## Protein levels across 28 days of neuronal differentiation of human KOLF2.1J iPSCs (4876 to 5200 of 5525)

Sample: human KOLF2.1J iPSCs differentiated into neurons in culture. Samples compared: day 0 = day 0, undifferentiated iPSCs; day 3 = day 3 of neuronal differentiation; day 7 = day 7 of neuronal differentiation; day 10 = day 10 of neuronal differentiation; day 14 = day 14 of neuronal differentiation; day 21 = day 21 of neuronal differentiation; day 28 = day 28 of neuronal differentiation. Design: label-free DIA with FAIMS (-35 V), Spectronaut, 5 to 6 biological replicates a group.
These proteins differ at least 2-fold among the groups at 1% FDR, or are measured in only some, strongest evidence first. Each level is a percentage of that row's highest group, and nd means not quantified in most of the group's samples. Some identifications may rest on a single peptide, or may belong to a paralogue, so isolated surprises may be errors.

gene,description,day 0,day 3,day 7,day 10,day 14,day 21,day 28
PGAP2,Acyltransferase PGAP2,100,78,42,nd,nd,nd,nd
BLTP3A,Bridge-like lipid transfer protein family member 3A,36,44,59,53,59,72,100
ZDHHC13,Palmitoyltransferase ZDHHC13,100,79,49,56,40,43,nd
ARG1,Arginase-1,100,29,61,29,27,52,59
PRSS23,Serine protease 23,35,100,28,nd,nd,44,85
TFPT,TCF3 fusion partner,100,84,76,48,41,nd,nd
SCG3,Secretogranin-3,nd,nd,46,93,100,88,50
CRB2,Protein crumbs homolog 2,39,100,35,nd,nd,41,68
PAM,Peptidyl-glycine alpha-amidating monooxygenase,69,46,99,89,73,100,97
DHX58,ATP-dependent RNA helicase DHX58,nd,nd,25,67,98,100,45
VPS28,Vacuolar protein sorting-associated protein 28 homolog,42,88,72,85,100,89,84
PHF20,PHD finger protein 20,100,65,34,nd,nd,nd,nd
RFWD3,E3 ubiquitin-protein ligase RFWD3,100,34,nd,nd,nd,nd,nd
PKN3,Serine/threonine-protein kinase N3,43,42,24,100,68,nd,nd
ZHX1,Zinc fingers and homeoboxes protein 1,nd,77,100,53,40,30,nd
POMK,Protein O-mannose kinase,60,35,40,88,74,61,100
SH2D5,SH2 domain-containing protein 5,100,27,nd,nd,nd,nd,nd
TGFB1I1,Transforming growth factor beta-1-induced transcript 1 protein,100,22,nd,nd,nd,nd,nd
PCDHGB7,Protocadherin gamma-B7,59,75,100,66,49,48,nd
NDUFB7,NADH dehydrogenase [ubiquinone] 1 beta subcomplex subunit 7,41,43,72,83,100,83,91
ZNF625,Zinc finger protein 625,100,41,nd,nd,nd,nd,nd
MESD,LRP chaperone MESD,41,52,48,91,72,91,100
SERPINB6,Serpin B6,68,50,44,41,49,59,100
SEC61B,Protein transport protein Sec61 subunit beta,40,50,100,75,81,70,60
BMP1,Bone morphogenetic protein 1,nd,89,100,76,62,57,47
FZD6,Frizzled-6,100,27,nd,nd,nd,nd,nd
MGMT,Methylated-DNA--protein-cysteine methyltransferase,70,100,38,43,46,45,31
KRTCAP2,Dolichyl-diphosphooligosaccharide--protein glycosyltransferase subunit KCP2,75,78,100,53,52,57,33
SNRPE,Small nuclear ribonucleoprotein E,87,100,60,46,51,38,35
GPAM,"Glycerol-3-phosphate acyltransferase 1, mitochondrial",nd,45,100,68,83,81,74
FBXL4,F-box/LRR-repeat protein 4,32,53,100,66,58,77,nd
SHKBP1,SH3KBP1-binding protein 1,81,100,87,77,37,nd,nd
CDC42EP3,Cdc42 effector protein 3,100,32,84,69,30,nd,nd
PEX3,Peroxisomal biogenesis factor 3,100,60,54,50,52,50,40
BMP3,Bone morphogenetic protein 3,nd,nd,100,59,47,nd,nd
ZBED5,Zinc finger BED domain-containing protein 5,74,100,91,52,42,37,nd
PIP5K1A,Phosphatidylinositol 4-phosphate 5-kinase type-1 alpha,50,61,41,64,77,100,98
ARID4B,AT-rich interactive domain-containing protein 4B,76,100,82,42,33,60,40
PIAS1,E3 SUMO-protein ligase PIAS1,75,92,85,67,91,100,32
BID,BH3-interacting domain death agonist,99,100,79,68,61,41,38
RFX1,MHC class II regulatory factor RFX1,23,23,32,44,52,48,100
MTX2,Metaxin-2,42,58,90,84,93,76,100
MEST,Mesoderm-specific transcript homolog protein,63,65,100,38,32,38,48
MYT1,Myelin transcription factor 1,nd,nd,56,100,82,72,45
ZBTB12,Zinc finger and BTB domain-containing protein 12,99,100,47,nd,nd,nd,nd
RGL2,Ral guanine nucleotide dissociation stimulator-like 2,37,44,25,42,19,24,100
TXNDC16,Thioredoxin domain-containing protein 16,67,100,69,34,60,66,45
ALMS1,Centrosome-associated protein ALMS1,57,43,34,38,48,52,100
PIK3C2A,Phosphatidylinositol 4-phosphate 3-kinase C2 domain-containing subunit alpha,100,62,41,27,27,24,53
CEP68,Centrosomal protein of 68 kDa,42,100,61,46,39,nd,nd
TMEM104,Transmembrane protein 104,36,100,92,nd,46,64,55
ARF4,ADP-ribosylation factor 4,40,58,74,93,95,92,100
RAB26,Ras-related protein Rab-26,nd,79,77,37,77,84,100
HIGD1A,"HIG1 domain family member 1A, mitochondrial",80,70,100,64,89,59,37
FKBP11,Peptidyl-prolyl cis-trans isomerase FKBP11,100,33,nd,nd,nd,nd,nd
HELZ,Probable helicase with zinc finger domain,100,82,75,57,48,45,86
WDR45B,WD repeat domain phosphoinositide-interacting protein 3,98,100,44,33,28,43,85
FBXL19,F-box/LRR-repeat protein 19,77,49,74,100,97,92,100
FGD5,"FYVE, RhoGEF and PH domain-containing protein 5",100,39,nd,nd,nd,nd,nd
FBXO21,F-box only protein 21,64,65,38,39,53,100,79
GPA33,Cell surface A33 antigen,100,61,nd,26,39,38,nd
EGFL7,Epidermal growth factor-like protein 7,100,34,nd,nd,nd,nd,nd
RTRAF,"RNA transcription, translation and transport factor protein",79,100,64,58,50,46,37
TADA3,Transcriptional adapter 3,79,100,30,43,45,25,52
FADD,FAS-associated death domain protein,100,58,nd,nd,45,nd,nd
CD59,CD59 glycoprotein,36,59,59,67,81,100,87
ACTR6,Actin-related protein 6,79,100,64,56,64,40,62
TMEM128,Transmembrane protein 128,100,98,43,44,31,39,30
KIAA1191,Putative monooxygenase p33MONOX,29,100,nd,nd,80,79,nd
ORAI1,Calcium release-activated calcium channel protein 1,100,25,nd,nd,nd,nd,nd
ARID2,AT-rich interactive domain-containing protein 2,71,100,59,36,37,38,nd
SPHK2,sphingosine kinase,44,49,89,93,80,100,91
PAPOLA,Poly(A) polymerase alpha,79,100,52,50,39,34,51
SMIM20,Small integral membrane protein 20,100,40,50,47,46,57,63
CANT1,Soluble calcium-activated nucleotidase 1,100,99,53,42,30,48,nd
FGF14,Fibroblast growth factor 14,nd,83,100,61,38,37,31
SH3RF1,E3 ubiquitin-protein ligase SH3RF1,35,84,67,85,79,60,100
RGP1,RAB6A-GEF complex partner protein 2,68,100,56,47,64,65,53
MED13L,Mediator of RNA polymerase II transcription subunit 13-like,53,100,73,46,55,50,38
SSH1,Protein phosphatase Slingshot homolog 1,45,61,65,80,99,98,100
DIAPH2,Protein diaphanous homolog 2,100,49,nd,nd,nd,nd,nd
RPS27,Small ribosomal subunit protein eS27,100,52,60,61,77,32,66
RFK,Riboflavin kinase,nd,nd,nd,nd,49,70,100
TEX264,Testis-expressed protein 264,57,48,56,71,80,100,97
DPH5,Diphthine methyl ester synthase,100,72,53,44,40,34,nd
RPL27,Large ribosomal subunit protein eL27,100,80,70,48,41,36,68
ZDBF2,DBF4-type zinc finger-containing protein 2,44,91,100,71,66,28,nd
EIF5A,Eukaryotic translation initiation factor 5A-1,100,62,38,64,60,43,52
HDAC8,Histone deacetylase 8,100,32,40,39,31,32,24
RPS7,Small ribosomal subunit protein eS7,100,78,39,37,38,38,40
HIKESHI,Protein Hikeshi,100,98,43,61,66,67,54
GCC1,GRIP and coiled-coil domain-containing protein 1,30,24,34,73,91,90,100
TIAL1,Nucleolysin TIAR,100,84,68,61,57,45,46
RABEP2,Rab GTPase-binding effector protein 2,35,48,82,100,76,91,60
COA3,"Cytochrome c oxidase assembly factor 3 homolog, mitochondrial",78,41,93,100,85,100,73
UFC1,Ubiquitin-fold modifier-conjugating enzyme 1,57,74,45,87,100,62,56
ILKAP,Integrin-linked kinase-associated serine/threonine phosphatase 2C,48,100,81,60,53,49,45
USP30,Ubiquitin carboxyl-terminal hydrolase 30,nd,50,29,nd,100,77,56
DIPK2A,Divergent protein kinase domain 2A,89,48,72,100,88,23,88
MGAT4B,"Alpha-1,3-mannosyl-glycoprotein 4-beta-N-acetylglucosaminyltransferase B",95,48,73,97,84,100,70
SFSWAP,"Splicing factor, suppressor of white-apricot homolog",92,100,78,57,43,49,56
MAP2K1,Dual specificity mitogen-activated protein kinase kinase 1,90,52,52,45,57,68,100
SLC20A2,Sodium-dependent phosphate transporter 2,79,60,90,79,100,83,44
TMEM106B,Transmembrane protein 106B,49,41,43,42,46,53,100
IPPK,Inositol-pentakisphosphate 2-kinase,100,38,nd,nd,nd,nd,nd
SZT2,KICSTOR complex protein SZT2,100,100,95,60,36,58,nd
FPGT,Fucose-1-phosphate guanylyltransferase,38,100,61,65,53,46,67
GOLT1B,Vesicle transport protein GOT1B,43,68,100,95,93,80,50
B3GNT2,"N-acetyllactosaminide beta-1,3-N-acetylglucosaminyltransferase 2",100,33,nd,nd,nd,nd,nd
SNAPIN,SNARE-associated protein Snapin,29,94,100,93,81,74,90
GIPC1,PDZ domain-containing protein GIPC1,100,65,54,62,59,50,59
PWP1,Periodic tryptophan protein 1 homolog,100,76,53,56,49,47,50
WDR46,WD repeat-containing protein 46,100,72,59,48,49,76,83
TTBK2,Tau-tubulin kinase 2,34,63,nd,42,38,100,33
SOX9,Transcription factor SOX-9,47,100,nd,nd,nd,nd,nd
NANOS1,Nanos homolog 1,nd,65,nd,100,53,48,33
REPIN1,DNA-binding protein REPIN1,72,89,100,95,56,51,42
MFF,Mitochondrial fission factor,64,44,53,74,77,97,100
PIGO,"GPI ethanolamine phosphate transferase 3, catalytic subunit",55,100,89,72,58,85,41
SLC35E2B,Solute carrier family 35 member E2B,nd,21,100,93,88,nd,nd
ZNF668,Zinc finger protein 668,88,100,61,49,51,61,42
LRRTM3,Leucine-rich repeat transmembrane neuronal protein 3,nd,nd,nd,nd,39,81,100
DHRS4,Dehydrogenase/reductase SDR family member 4,96,66,57,53,50,24,100
EIF4ENIF1,Eukaryotic translation initiation factor 4E transporter,100,89,62,56,47,42,50
SYT17,Synaptotagmin-17,nd,nd,52,49,57,78,100
TDRD3,Tudor domain-containing protein 3,100,89,58,56,47,47,42
ECI1,"Enoyl-CoA delta isomerase 1, mitochondrial",39,85,75,100,88,72,80
STX16,Syntaxin-16,60,43,38,48,70,91,100
PPP6R1,Serine/threonine-protein phosphatase 6 regulatory subunit 1,100,71,49,73,64,59,51
ARL6IP4,,42,100,36,37,41,38,nd
SASH1,SAM and SH3 domain-containing protein 1,100,58,33,41,36,nd,nd
SLA2,Src-like-adapter 2,76,100,71,90,80,66,34
COMMD6,COMM domain-containing protein 6,78,100,35,53,60,38,38
POLR2E,"DNA-directed RNA polymerases I, II, and III subunit RPABC1",100,84,50,70,63,57,38
SEC11A,Signal peptidase complex catalytic subunit SEC11A,77,79,100,60,35,67,69
ALKBH7,"Alpha-ketoglutarate-dependent dioxygenase alkB homolog 7, mitochondrial",100,51,29,33,nd,nd,nd
PRDX4,Peroxiredoxin-4,100,55,59,41,32,44,70
ATG5,Autophagy protein 5,100,69,59,75,70,57,49
PFDN1,Prefoldin subunit 1,37,73,33,85,100,84,78
DOCK2,Dedicator of cytokinesis protein 2,24,96,28,54,60,80,100
UXS1,UDP-glucuronic acid decarboxylase 1,100,68,43,44,56,65,71
STK11IP,Serine/threonine-protein kinase 11-interacting protein,100,86,69,58,45,58,83
GLCE,D-glucuronyl C5-epimerase,nd,100,34,nd,nd,nd,nd
NCOA1,Nuclear receptor coactivator 1,28,100,62,52,49,45,46
PRKAB1,5'-AMP-activated protein kinase subunit beta-1,31,37,57,83,93,100,85
FAM13A,Protein FAM13A,42,84,100,48,nd,nd,nd
ANKRD27,Ankyrin repeat domain-containing protein 27,100,48,49,43,64,65,72
RC3H2,Roquin-2,29,60,57,100,73,77,45
CWC25,Pre-mRNA-splicing factor CWC25 homolog,100,87,78,61,41,51,48
POLR3H,DNA-directed RNA polymerase III subunit RPC8,94,91,100,92,62,50,nd
TRA2A,Transformer-2 protein homolog alpha,46,67,99,100,61,96,84
HDAC2,Histone deacetylase 2,61,100,63,55,54,46,38
ACOT8,Acyl-coenzyme A thioesterase 8,44,42,64,67,70,83,100
METTL17,"Ribosome assembly protein METTL17, mitochondrial",100,76,65,nd,37,nd,nd
RAPGEF6,Rap guanine nucleotide exchange factor 6,99,100,70,57,49,50,45
TTPAL,Alpha-tocopherol transfer protein-like,70,77,45,56,48,75,100
COX5B,"Cytochrome c oxidase subunit 5B, mitochondrial",52,46,79,86,97,100,82
WNT5B,Protein Wnt-5b,26,34,nd,nd,nd,66,100
SEC22A,Vesicle-trafficking protein SEC22a,38,100,82,88,98,nd,nd
GPR89A/GPR89B,Golgi pH regulator A,34,54,100,61,49,52,59
DCK,Deoxycytidine kinase,65,100,30,43,59,87,63
TBC1D13,TBC1 domain family member 13,100,63,42,50,42,41,71
ZNF813,Zinc finger protein 813,100,32,nd,nd,nd,nd,nd
TXNDC12,Thioredoxin domain-containing protein 12,94,100,31,39,65,nd,27
ERAL1,"GTPase Era, mitochondrial",100,59,44,50,38,56,59
PLPBP,Pyridoxal phosphate homeostasis protein,51,42,43,69,100,93,54
HIRIP3,HIRA-interacting protein 3,75,100,58,60,46,44,48
UBXN4,UBX domain-containing protein 4,100,68,46,45,45,45,54
PNMA2,Paraneoplastic antigen Ma2,nd,100,nd,34,nd,nd,nd
KCTD2,BTB/POZ domain-containing protein KCTD2,65,41,49,59,71,81,100
PHYH,"Phytanoyl-CoA dioxygenase, peroxisomal",61,100,nd,28,41,nd,nd
MSL2,E3 ubiquitin-protein ligase MSL2,74,100,79,65,85,61,45
C1QBP,"Complement component 1 Q subcomponent-binding protein, mitochondrial",100,48,57,58,57,53,54
FEM1B,Protein fem-1 homolog B,54,35,93,100,87,86,89
VRK2,Serine/threonine-protein kinase VRK2,98,63,37,100,87,nd,nd
ECEL1,Endothelin-converting enzyme-like 1,56,35,nd,nd,56,100,93
SNRNP27,U4/U6.U5 small nuclear ribonucleoprotein 27 kDa protein,57,89,67,58,48,42,100
TRIR,Telomerase RNA component interacting RNase,78,100,68,67,56,50,56
TACC1,Transforming acidic coiled-coil-containing protein 1,51,nd,nd,nd,23,49,100
RAC2,Ras-related C3 botulinum toxin substrate 2,78,100,38,nd,nd,nd,nd
PPP1CA,Serine/threonine-protein phosphatase PP1-alpha catalytic subunit,96,100,97,27,29,38,71
BTBD10,BTB/POZ domain-containing protein 10,100,45,68,nd,39,45,nd
MYH4,Myosin-4,44,47,62,71,100,100,nd
RCN2,Reticulocalbin-2,69,89,100,92,80,67,44
MEX3B,RNA-binding protein MEX3B,45,100,73,67,53,43,nd
PPP1R16B,Protein phosphatase 1 regulatory inhibitor subunit 16B,52,nd,44,100,95,86,40
ULBP3,UL16-binding protein 3,32,44,100,56,58,81,77
ATP5MJ,"ATP synthase F(0) complex subunit j, mitochondrial",44,41,73,92,89,100,66
BCL10,B-cell lymphoma/leukemia 10,100,44,nd,40,nd,nd,nd
RALGAPA2,Ral GTPase-activating protein subunit alpha-2,27,32,45,56,41,100,76
AP5B1,AP-5 complex subunit beta-1,100,74,56,41,54,53,nd
MMAA,"Methylmalonic aciduria type A protein, mitochondrial",38,51,39,72,77,100,74
ATE1,Arginyl-tRNA--protein transferase 1,47,62,76,79,92,82,100
OCIAD2,OCIA domain-containing protein 2,100,27,71,62,59,86,nd
RPL38,Large ribosomal subunit protein eL38,100,93,56,54,38,46,67
RAD54L,DNA repair and recombination protein RAD54-like,100,40,nd,nd,nd,nd,nd
GYG2,Glycogenin-2,93,54,24,47,45,61,100
CAMLG,Guided entry of tail-anchored proteins factor CAMLG,28,nd,100,nd,nd,nd,nd
ZNF740,Zinc finger protein 740,24,100,66,33,33,nd,nd
ZBTB14,Zinc finger and BTB domain-containing protein 14,52,100,40,nd,31,nd,nd
KCNB1,Potassium voltage-gated channel subfamily B member 1,nd,nd,nd,42,63,100,70
F8A1,40-kDa huntingtin-associated protein,47,60,65,95,88,100,88
HACE1,E3 ubiquitin-protein ligase HACE1,45,65,95,97,100,94,nd
INTS8,Integrator complex subunit 8,68,100,82,59,33,48,55
HNRNPA1,Heterogeneous nuclear ribonucleoprotein A1,47,48,100,81,81,58,64
POGLUT2,Protein O-glucosyltransferase 2,36,88,100,58,55,46,48
ZBED1,E3 SUMO-protein ligase ZBED1,62,100,42,36,nd,nd,nd
CEP78,Centrosomal protein of 78 kDa,94,100,36,46,25,36,nd
A0A3B3ITR4,Krev interaction trapped protein 1,42,100,92,79,92,80,79
PPP2R1A,Serine/threonine-protein phosphatase 2A 65 kDa regulatory subunit A alpha isoform,53,48,46,80,96,100,76
FBXO28,F-box only protein 28,100,96,59,84,40,29,nd
PER1,Period circadian protein homolog 1,100,64,54,62,35,36,nd
TSTD2,Thiosulfate sulfurtransferase/rhodanese-like domain-containing protein 2,100,71,60,44,nd,nd,nd
PTGR2,Prostaglandin reductase 2,100,76,48,46,45,45,45
TMEM200A,Transmembrane protein 200A,38,41,88,64,71,100,86
CDC37,Hsp90 co-chaperone Cdc37,57,34,46,55,74,100,74
TTC13,Tetratricopeptide repeat protein 13,41,61,100,90,87,88,73
CFAP97,Cilia- and flagella-associated protein 97,98,39,81,79,83,71,100
STARD7,"StAR-related lipid transfer protein 7, mitochondrial",100,56,48,64,70,66,60
ZDHHC3,Palmitoyltransferase ZDHHC3,48,53,100,75,81,72,57
RXRB,Retinoic acid receptor RXR-beta,75,100,58,58,50,43,43
TBC1D22A,TBC1 domain family member 22A,100,90,43,59,62,71,49
KDM5A,Lysine-specific demethylase 5A,37,71,78,61,97,100,94
PIP4K2C,Phosphatidylinositol 5-phosphate 4-kinase type-2 gamma,100,89,67,73,62,48,46
SUMF1,Formylglycine-generating enzyme,40,34,71,78,100,95,92
AMZ2,Archaemetzincin-2,71,96,43,41,54,89,100
TRIP11,Thyroid receptor-interacting protein 11,100,67,53,50,45,44,47
KDM5D,Lysine-specific demethylase 5D,62,100,nd,nd,35,nd,nd
EFNA5,Ephrin-A5,nd,100,62,45,nd,nd,nd
UBE2V1,Ubiquitin-conjugating enzyme E2 variant 1,56,50,53,100,99,79,29
UBL3,Ubiquitin-like protein 3,42,29,87,91,100,88,84
TRIM5,Tripartite motif-containing protein 5,100,46,nd,nd,nd,nd,nd
ELP4,Elongator complex protein 4,100,28,nd,nd,nd,nd,nd
PSMG3,Proteasome assembly chaperone 3,100,78,53,62,52,55,43
PFN1,Profilin-1,37,45,58,76,100,72,80
BANP,Protein BANP,82,81,100,83,50,63,48
TEFM,"Transcription elongation factor, mitochondrial",94,100,74,51,53,52,49
H2BC20P/H2BC19P,Putative histone H2B type 2-C,30,58,100,59,54,66,53
FBRSL1,Fibrosin-1-like protein,100,89,37,70,36,nd,nd
PTGES2,Prostaglandin E synthase 2,68,40,76,81,100,81,82
WASF2,Actin-binding protein WASF2,100,86,78,65,52,54,43
ISOC2,Isochorismatase domain-containing protein 2,100,61,39,67,63,59,40
RTTN,Rotatin,96,100,57,44,54,38,nd
TADA2A,Transcriptional adapter 2-alpha,61,100,44,42,nd,nd,nd
ELMO1,Engulfment and cell motility protein 1,48,65,43,56,71,75,100
SKA1,SKA complex subunit 1,100,38,nd,nd,nd,nd,nd
B4GAT1,"Beta-1,4-glucuronyltransferase 1",49,40,53,66,72,95,100
SNRPGP15/SNRPG,Putative small nuclear ribonucleoprotein G-like protein 15,99,100,67,76,71,62,50
YWHAB,14-3-3 protein beta/alpha,45,40,58,39,45,50,100
SPECC1,Cytospin-B,100,35,nd,48,45,35,51
SCMH1,Polycomb protein SCMH1,nd,58,44,44,31,100,nd
TBC1D9,TBC1 domain family member 9,nd,nd,nd,nd,38,87,100
ZNF277,Zinc finger protein 277,100,46,46,43,41,45,36
ATAD3B,ATPase family AAA domain-containing protein 3B,75,38,37,53,70,100,80
PDHX,"Pyruvate dehydrogenase protein X component, mitochondrial",62,45,67,78,81,86,100
RINT1,RAD50-interacting protein 1,100,92,75,51,48,55,50
MSL3,MSL complex subunit 3,48,78,100,73,75,70,86
ZFYVE21,Zinc finger FYVE domain-containing protein 21,100,63,44,60,48,62,62
ZBTB39,Zinc finger and BTB domain-containing protein 39,65,100,45,nd,nd,nd,nd
SCPEP1,Retinoid-inducible serine carboxypeptidase,73,100,54,44,41,nd,nd
SHANK3,SH3 and multiple ankyrin repeat domains protein 3,44,40,42,30,30,27,100
UQCRFS1,"Cytochrome b-c1 complex subunit Rieske, mitochondrial",47,54,55,43,47,51,100
NAA80,N-alpha-acetyltransferase 80,52,49,63,87,100,98,77
AMBRA1,Activating molecule in BECN1-regulated autophagy protein 1,80,100,59,57,36,48,51
ARF5,ADP-ribosylation factor 5,44,55,77,74,91,95,100
RPAP3,RNA polymerase II-associated protein 3,100,86,53,67,58,45,59
BOLA3,BolA-like protein 3,100,59,43,37,37,37,nd
SIRT3,"NAD-dependent protein deacetylase sirtuin-3, mitochondrial",39,41,55,88,61,100,93
SCO1,"Protein SCO1 homolog, mitochondrial",88,53,50,40,42,56,100
PMVK,Phosphomevalonate kinase,49,71,65,85,92,100,98
GTSE1,G2 and S phase-expressed protein 1,100,48,nd,75,54,87,85
PDE1A,"Dual specificity calcium/calmodulin-dependent 3',5'-cyclic nucleotide phosphodiesterase 1A",nd,100,66,39,nd,nd,nd
UBE2M,NEDD8-conjugating enzyme Ubc12,44,61,69,82,100,84,92
CEBPE,CCAAT/enhancer-binding protein epsilon,56,89,89,100,nd,30,nd
PTRH2,"Peptidyl-tRNA hydrolase 2, mitochondrial",100,75,57,63,53,52,40
GRN,Progranulin,75,77,39,100,73,68,41
DHRSX,Polyprenol dehydrogenase,100,68,40,nd,33,54,62
AP1S2,AP complex subunit sigma,83,46,49,85,100,91,84
NDUFB5,"NADH dehydrogenase [ubiquinone] 1 beta subcomplex subunit 5, mitochondrial",38,49,83,88,100,94,95
MMP2,72 kDa type IV collagenase,100,nd,31,96,64,79,nd
RAP1B,Ras-related protein Rap-1b,47,51,64,60,74,83,100
ELP6,Elongator complex protein 6,100,79,nd,36,36,45,59
PLCD3,"1-phosphatidylinositol 4,5-bisphosphate phosphodiesterase delta-3",65,100,69,45,38,53,nd
PRKCQ,Protein kinase C theta type,100,42,nd,nd,nd,nd,nd
RBCK1,RanBP-type and C3HC4-type zinc finger-containing protein 1,44,57,67,63,100,85,68
SLC27A3,Long-chain fatty acid transport protein 3,100,40,56,57,59,71,55
ZBTB44,Zinc finger and BTB domain-containing protein 44,100,33,nd,nd,nd,nd,nd
NCALD,Neurocalcin-delta,nd,50,84,100,56,54,58
FAM193A,,61,52,43,34,31,47,100
ABLIM3,Actin-binding LIM protein 3,nd,nd,nd,nd,nd,41,100
ZDHHC17,Palmitoyltransferase ZDHHC17,47,79,100,90,91,91,72
SLC25A17,Peroxisomal membrane protein PMP34,100,81,70,67,51,56,45
UBE2G1,Ubiquitin-conjugating enzyme E2 G1,100,55,50,60,72,64,46
GNB1L,Guanine nucleotide-binding protein subunit beta-like protein 1,100,98,32,nd,nd,nd,nd
NPRL3,GATOR1 complex protein NPRL3,80,100,46,41,60,53,79
ABTB3,Ankyrin repeat- and BTB/POZ domain-containing protein 3,59,36,nd,64,100,72,86
USP42,Ubiquitin carboxyl-terminal hydrolase 42,100,69,80,54,51,50,74
PNMA8C,Paraneoplastic antigen-like protein 8C,nd,nd,30,61,89,100,75
MAP3K20,Mitogen-activated protein kinase kinase kinase 20,33,60,30,95,65,nd,100
HEYL,Hairy/enhancer-of-split related with YRPW motif-like protein,nd,45,nd,nd,100,nd,nd
ZFAND3,AN1-type zinc finger protein 3,79,100,54,75,47,nd,nd
INO80D,INO80 complex subunit D,100,50,43,35,30,nd,nd
MSANTD2,Myb/SANT-like DNA-binding domain-containing protein 2,34,68,69,74,100,82,59
FCSK,L-fucose kinase,39,92,57,100,71,80,79
SSH3,Protein phosphatase Slingshot homolog 3,100,33,nd,nd,nd,nd,nd
TMEM14C,Transmembrane protein 14C,34,50,100,50,80,73,41
LDLRAP1,Low density lipoprotein receptor adapter protein 1,100,59,31,44,nd,nd,nd
BPHL,Serine hydrolase BPHL,42,62,71,90,98,89,100
PLCXD3,PI-PLC X domain-containing protein 3,41,45,59,44,55,77,100
DNAJC16,DnaJ homolog subfamily C member 16,59,53,100,72,63,62,44
LCP1,Plastin-2,100,28,nd,nd,nd,nd,nd
LZTR1,Leucine-zipper-like transcriptional regulator 1,45,67,86,100,90,80,55
BBX,HMG box transcription factor BBX,54,100,98,49,55,50,55
HGSNAT,Heparan-alpha-glucosaminide N-acetyltransferase,nd,46,69,72,100,81,41
MME,Neprilysin,100,33,35,44,34,47,nd
AMIGO3,Amphoterin-induced protein 3,nd,40,77,80,93,100,63
STIL,SCL-interrupting locus protein,45,40,nd,98,100,68,nd
MMTAG2,Multiple myeloma tumor-associated protein 2,100,90,56,45,42,40,nd
RIMKLB,Beta-citrylglutamate synthase B,100,37,nd,nd,nd,nd,nd
SPPL3,Signal peptide peptidase-like 3,48,88,100,69,64,75,80
SAR1A,Small COPII coat GTPase SAR1A,84,42,74,84,100,96,91
RAB1A,Ras-related protein Rab-1A,46,55,67,76,86,93,100
NSMAF,Protein FAN,89,100,34,nd,nd,nd,nd
SLC7A6OS,Probable RNA polymerase II nuclear localization protein SLC7A6OS,100,45,nd,nd,nd,nd,nd
EEF2KMT,Protein-lysine N-methyltransferase EEF2KMT,100,42,nd,nd,nd,nd,nd